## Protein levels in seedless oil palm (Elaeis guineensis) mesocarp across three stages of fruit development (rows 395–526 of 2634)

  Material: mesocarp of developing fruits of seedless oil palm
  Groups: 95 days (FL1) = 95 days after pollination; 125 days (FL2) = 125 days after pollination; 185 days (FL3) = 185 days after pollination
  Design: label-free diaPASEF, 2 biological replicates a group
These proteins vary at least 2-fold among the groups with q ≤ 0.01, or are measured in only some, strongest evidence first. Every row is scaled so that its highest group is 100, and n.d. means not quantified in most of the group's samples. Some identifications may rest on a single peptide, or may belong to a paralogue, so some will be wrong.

| id | protein | 95 days (FL1) | 125 days (FL2) | 185 days (FL3) |
| --- | --- | --- | --- | --- |
| ncbi_105036494 | XP_010910559.1 long chain acyl-CoA synthetase 4 | 16 | 44 | 100 |
| ncbi_105044813 | XP_010921134.1 expansin-A2 | 18 | 42 | 100 |
| ncbi_105047523 | XP_010924770.1 allene oxide cyclase, chloroplastic | 71 | 21 | 100 |
| ncbi_105054463 | XP_010934275.1 F-box protein At3g58530 | 55 | 100 | 9 |
| ncbi_105043640 | XP_010919567.1 protein TRIGALACTOSYLDIACYLGLYCEROL 1, chloroplastic | n.d. | 15 | 100 |
| ncbi_105056938 | XP_010937626.1 glucan endo-1,3-beta-glucosidase | 19 | 23 | 100 |
| ncbi_105050579 | XP_010928964.1 uncharacterized protein LOC105050579 | 18 | 17 | 100 |
| ncbi_105059745 | XP_010941468.1 golgin subfamily A member 6-like protein 22 | 100 | 35 | 21 |
| ncbi_105032459 | XP_010905215.1 probable linoleate 9S-lipoxygenase 4 | 100 | 30 | 19 |
| ncbi_105040106 | XP_029118850.1 probable polygalacturonase isoform X1 | 100 | 39 | 18 |
| ncbi_105043752 | XP_010919739.1 RGG repeats nuclear RNA binding protein A isoform X1 | 100 | 67 | 18 |
| ncbi_105053342 | XP_010932741.1 copper transporter 5.1 | 10 | 16 | 100 |
| ncbi_105048456 | XP_019707580.1 polyadenylate-binding protein-interacting protein 6 isoform X1 | 34 | 17 | 100 |
| ncbi_105044488 | XP_010920711.1 vacuolar fusion protein MON1 homolog isoform X1 | n.d. | 17 | 100 |
| ncbi_105049540 | XP_010927514.1 ATP synthase subunit b', chloroplastic | 100 | 88 | 20 |
| ncbi_105032400 | XP_010905146.1 glycine-rich RNA-binding protein 2, mitochondrial | 69 | 100 | 18 |
| ncbi_105050969 | XP_010929504.1 uncharacterized protein LOC105050969 | 100 | 37 | 14 |
| ncbi_105056517 | XP_010937037.1 LRR receptor kinase BAK1 | 100 | 69 | 14 |
| ncbi_105045240 | XP_019706389.1 DNA polymerase zeta catalytic subunit isoform X1 | 16 | 38 | 100 |
| ncbi_105052503 | XP_010931635.1 uncharacterized protein LOC105052503 isoform X1 | 18 | 92 | 100 |
| ncbi_105053171 | XP_010932531.1 dihydropyrimidine dehydrogenase (NADP(+)), chloroplastic | 20 | 52 | 100 |
| ncbi_105051367 | XP_010930062.1 3-oxoacyl-[acyl-carrier-protein] reductase 4 | 21 | 100 | 99 |
| ncbi_105033598 | XP_010906765.1 adenylosuccinate synthetase, chloroplastic | 19 | 32 | 100 |
| ncbi_105054575 | XP_010934416.1 putative UDP-rhamnose:rhamnosyltransferase 1 | 46 | 100 | 20 |
| ncbi_105059944 | XP_010941777.1 superoxide dismutase | 100 | 66 | 19 |
| ncbi_105041686 | XP_010916980.1 uncharacterized oxidoreductase At4g09670 | 100 | 84 | 18 |
| ncbi_105060431 | XP_010942425.1 peroxisomal adenine nucleotide carrier 1 | n.d. | 16 | 100 |
| ncbi_105037657 | XP_010911601.2 probable mannitol dehydrogenase | 71 | 100 | 20 |
| ncbi_105052915 | XP_010932205.1 oryzain alpha chain | 100 | 37 | 20 |
| ncbi_105035493 | XP_010909363.1 glutamine synthetase nodule isozyme | 20 | 46 | 100 |
| ncbi_105040856 | XP_010915893.1 vesicle-fusing ATPase | 19 | 50 | 100 |
| ncbi_105052694 | XP_010931906.1 double-strand break repair protein MRE11 isoform X1 | n.d. | 100 | 11 |
| ncbi_105057084 | XP_010937841.1 protein transport protein Sec61 subunit beta-like | 100 | 33 | 15 |
| ncbi_105051027 | XP_010929590.1 vegetative cell wall protein gp1 | 100 | 27 | 20 |
| ncbi_105039662 | XP_029118717.1 plasma membrane ATPase isoform X1 | 19 | 33 | 100 |
| ncbi_105047578 | XP_029121116.1 long chain acyl-CoA synthetase 4 isoform X1 | 15 | 30 | 100 |
| ncbi_105046837 | XP_029121194.1 L-ascorbate oxidase homolog | 100 | 18 | 48 |
| ncbi_105045502 | XP_010922102.1 SNF1-related protein kinase regulatory subunit beta-1 isoform X1 | 100 | 57 | 16 |
| ncbi_105046576 | XP_010923501.1 pyruvate kinase isozyme A, chloroplastic | 12 | 53 | 100 |
| ncbi_105059037 | XP_010940474.1 uncharacterized protein LOC105059037 isoform X1 | 19 | 34 | 100 |
| ncbi_105048762 | XP_010926507.1 non-specific lipid-transfer protein 2 | 100 | 74 | 22 |
| ncbi_105034903 | XP_010908531.1 high mobility group B protein 1 | 100 | 94 | 18 |
| ncbi_105036468 | XP_010910536.1 monooxygenase 2 | 20 | 23 | 100 |
| ncbi_105039929 | XP_029118798.1 serine/threonine-protein phosphatase 4 regulatory subunit 3 isoform X1 | 100 | 19 | 20 |
| ncbi_105056708 | XP_010937316.1 probable nucleoredoxin 1-1 | 75 | 100 | 18 |
| ncbi_105042216 | XP_010917641.1 chitinase 2-like | 31 | 20 | 100 |
| ncbi_105043755 | XP_010919743.1 monooxygenase 2 | n.d. | 17 | 100 |
| ncbi_105051934 | XP_010930884.1 long chain acyl-CoA synthetase 9, chloroplastic | 22 | 45 | 100 |
| ncbi_105056055 | XP_010936418.1 titin | 100 | 41 | 19 |
| ncbi_105042027 | XP_010917434.1 3-oxoacyl-[acyl-carrier-protein] synthase I, chloroplastic | 20 | 36 | 100 |
| ncbi_105036892 | XP_019703261.1 uncharacterized protein LOC105036892 isoform X1 | 41 | 100 | 13 |
| ncbi_105044935 | XP_010921340.1 S-adenosylmethionine synthase | n.d. | 18 | 100 |
| ncbi_105033167 | XP_010906159.1 glycerophosphodiester phosphodiesterase GDPD6 | 23 | 25 | 100 |
| ncbi_105033395 | XP_010906466.1 perakine reductase | 100 | 52 | 21 |
| ncbi_105040182 | XP_010914895.1 transcription factor HY5 | 100 | 87 | 13 |
| ncbi_105048701 | XP_010926410.1 mitochondrial phosphate carrier protein 3, mitochondrial-like | 15 | 13 | 100 |
| ncbi_105048210 | XP_010925747.1 uncharacterized protein LOC105048210 | 40 | 100 | 16 |
| ncbi_105043922 | XP_010919952.2 subtilisin-like protease SBT1.2 | 100 | 76 | 19 |
| ncbi_105047871 | XP_010925285.1 aromatic aminotransferase ISS1 isoform X1 | 20 | 30 | 100 |
| ncbi_105058326 | XP_010939510.1 3-oxoacyl-[acyl-carrier-protein] synthase III, chloroplastic | 18 | 59 | 100 |
| ncbi_105038991 | XP_010913244.1 COP9 signalosome complex subunit 6a | 16 | 75 | 100 |
| ncbi_105031982 | XP_010904595.1 eukaryotic peptide chain release factor subunit 1-3 | 17 | 40 | 100 |
| ncbi_105039685 | XP_010914235.1 glyceraldehyde-3-phosphate dehydrogenase GAPCP2, chloroplastic | 19 | 69 | 100 |
| ncbi_105038882 | XP_010913104.1 ferrochelatase-1, chloroplastic | n.d. | 18 | 100 |
| ncbi_105058407 | XP_010939633.1 uncharacterized protein LOC105058407 | 100 | 16 | n.d. |
| ncbi_105042941 | XP_010918620.1 RGG repeats nuclear RNA binding protein A | 100 | 58 | 21 |
| ncbi_105059832 | XP_010941596.1 syntaxin-121 | 21 | 50 | 100 |
| ncbi_105051919 | XP_010930864.1 uncharacterized protein LOC105051919 | 20 | 43 | 100 |
| ncbi_105051655 | XP_010930476.1 uncharacterized protein LOC105051655 | 89 | 100 | 15 |
| ncbi_105056486 | XP_010937006.1 peroxidase 15 | 18 | 9 | 100 |
| ncbi_105054001 | XP_010933669.1 acyl-acyl carrier protein thioesterase ATL3, chloroplastic isoform X1 | n.d. | 19 | 100 |
| ncbi_105058471 | XP_010939722.1 glutathione transferase GST 23 | 100 | n.d. | 20 |
| ncbi_109506112 | XP_019707389.1 uncharacterized protein LOC109506112 | n.d. | 17 | 100 |
| ncbi_105043905 | XP_010919932.1 uncharacterized protein LOC105043905 | 100 | 38 | 18 |
| ncbi_105051810 | XP_010930724.1 aldehyde dehydrogenase family 3 member H1 | 19 | 17 | 100 |
| ncbi_105040212 | XP_010914941.1 probable histone H2A variant 3 | 100 | 20 | 12 |
| ncbi_105033507 | XP_019702229.1 pentatricopeptide repeat-containing protein ELI1, chloroplastic isoform X1 | 15 | 35 | 100 |
| ncbi_105058573 | XP_010939838.1 uncharacterized protein At5g39570 | 100 | 54 | 14 |
| ncbi_105055149 | XP_010935193.1 mavicyanin | 100 | 75 | 23 |
| ncbi_105035990 | XP_010910018.1 uncharacterized protein LOC105035990 | 100 | 59 | 16 |
| ncbi_105039660 | XP_029118714.1 uncharacterized protein LOC105039660 isoform X1 | 100 | 58 | 19 |
| ncbi_105044874 | XP_010921231.1 reticulon-like protein B1 isoform X1 | 19 | 44 | 100 |
| ncbi_105052745 | XP_010931983.1 protein RETICULATA-RELATED 4, chloroplastic | 23 | 21 | 100 |
| ncbi_105058073 | XP_010939158.1 PLASMODESMATA CALLOSE-BINDING PROTEIN 3 | 100 | 65 | 23 |
| ncbi_105057799 | XP_019710370.1 endo-1,3 | 100 | 85 | 18 |
| ncbi_105033566 | XP_010906727.1 14 kDa proline-rich protein DC2.15 | 100 | 29 | 16 |
| ncbi_105054652 | XP_010934528.1 probable acyl-activating enzyme 18, peroxisomal | 22 | 82 | 100 |
| ncbi_105051784 | XP_010930686.2 ultraviolet-B receptor UVR8 isoform X1 | 100 | 52 | 21 |
| ncbi_105042133 | XP_010917535.1 6-phosphogluconate dehydrogenase, decarboxylating 3, chloroplastic | 23 | 42 | 100 |
| ncbi_105049044 | XP_010926882.1 probable aspartyl protease At4g16563 | 100 | 42 | 17 |
| ncbi_105036793 | XP_019703249.1 pectinesterase | 100 | 34 | 23 |
| ncbi_105058759 | XP_010940096.1 protein RER1B | 32 | 21 | 100 |
| ncbi_105047665 | XP_010925000.3 LOW QUALITY PROTEIN: protein ROOT HAIR DEFECTIVE 3 | 21 | 42 | 100 |
| ncbi_105038368 | XP_010912459.1 40S ribosomal protein S10-1 isoform X1 | 100 | 70 | 22 |
| ncbi_105056640 | XP_010937206.1 cystathionine gamma-synthase 1, chloroplastic isoform X1 | 16 | 41 | 100 |
| ncbi_105057316 | XP_010938205.1 homocysteine S-methyltransferase 2 isoform X1 | n.d. | 18 | 100 |
| ncbi_105044960 | XP_010921382.1 ubiquitin-conjugating enzyme E2 2 | 17 | 71 | 100 |
| ncbi_105048663 | XP_010926358.1 protein CutA 1, chloroplastic | 100 | 57 | 24 |
| ncbi_105052027 | XP_019708462.1 dicarboxylate transporter 1, chloroplastic | 13 | 14 | 100 |
| ncbi_105057933 | XP_010938957.1 calcium-transporting ATPase 10, plasma membrane-type | 19 | 43 | 100 |
| ncbi_105036425 | XP_010910495.1 putative UDP-rhamnose:rhamnosyltransferase 1 | 64 | 100 | 13 |
| ncbi_105046244 | XP_010923076.1 30S ribosomal protein S31, chloroplastic | 100 | 20 | n.d. |
| ncbi_105054238 | XP_010934018.1 uncharacterized protein LOC105054238 | 100 | 34 | 19 |
| ncbi_105054269 | XP_010934062.1 uncharacterized protein LOC105054269 | n.d. | 17 | 100 |
| ncbi_105045369 | XP_010921930.1 scarecrow-like protein 3 | n.d. | 16 | 100 |
| ncbi_105044757 | XP_010921055.1 CASP-like protein 4B4 | n.d. | 17 | 100 |
| ncbi_105051780 | XP_010930680.1 LOW QUALITY PROTEIN: dihydrolipoyllysine-residue acetyltransferase component 5 of pyruvate dehydrogenase complex, chloroplastic | 20 | 76 | 100 |
| ncbi_105035684 | XP_010909633.1 uncharacterized protein LOC105035684 | 15 | 33 | 100 |
| ncbi_105056064 | XP_010936430.1 uncharacterized protein LOC105056064 | 100 | 43 | 16 |
| ncbi_105042727 | XP_010918326.1 NADH dehydrogenase [ubiquinone] 1 beta subcomplex subunit 7 | 100 | 50 | 21 |
| ncbi_105058489 | XP_010939741.1 glucose-6-phosphate isomerase 1, chloroplastic | 21 | 33 | 100 |
| ncbi_105050532 | XP_029123119.1 glutamate--glyoxylate aminotransferase 2 isoform X1 | 20 | 52 | 100 |
| ncbi_105054931 | XP_010934885.1 haloacid dehalogenase-like hydrolase domain-containing protein Sgpp | 71 | 100 | 20 |
| ncbi_105040158 | XP_010914863.1 heme oxygenase 1, chloroplastic isoform X1 | 22 | 31 | 100 |
| ncbi_105052726 | XP_029122677.1 stem-specific protein TSJT1 isoform X1 | 16 | 34 | 100 |
| ncbi_105036744 | XP_010910782.1 protein BPS1, chloroplastic-like | 22 | 47 | 100 |
| ncbi_105055068 | XP_010935076.1 cold shock protein 2 | 100 | 64 | 21 |
| ncbi_105043432 | XP_019705692.1 probable trehalase | n.d. | 18 | 100 |
| ncbi_105046539 | XP_010923452.1 outer envelope pore protein 24A, chloroplastic | 15 | 20 | 100 |
| ncbi_105041172 | XP_010916331.1 LOW QUALITY PROTEIN: cyclic phosphodiesterase | 100 | 58 | 19 |
| ncbi_105049671 | XP_010927706.2 CBS domain-containing protein CBSX6 | 68 | 12 | 100 |
| ncbi_105050643 | XP_010929041.1 phosphoglycolate phosphatase 2 | 13 | 12 | 100 |
| ncbi_105041527 | XP_010916783.1 histone H3-like centromeric protein CSE4 | 100 | 66 | 20 |
| ncbi_105048874 |  | 24 | 22 | 100 |
| ncbi_105056792 | XP_010937405.1 protein EXORDIUM-like 2 | 25 | 21 | 100 |
| ncbi_105051849 | XP_010930785.1 dirigent protein 22 | 100 | 72 | 24 |
| ncbi_105050644 | XP_010929042.1 serine/threonine-protein kinase D6PKL2 | 100 | 15 | 13 |
| ncbi_105058997 | NP_001306846.1 stem-specific protein TSJT1-like | 100 | 89 | 25 |
| ncbi_105049754 | XP_010927799.1 40S ribosomal protein S25 | 100 | 17 | n.d. |
| ncbi_105052269 | XP_010931330.1 peroxidase 4 | 100 | 73 | 25 |
| ncbi_105047307 | XP_010924482.1 RGG repeats nuclear RNA binding protein A | 100 | 52 | 22 |
| ncbi_105060170 | XP_010942080.1 early nodulin-like protein 3 | 100 | 16 | 27 |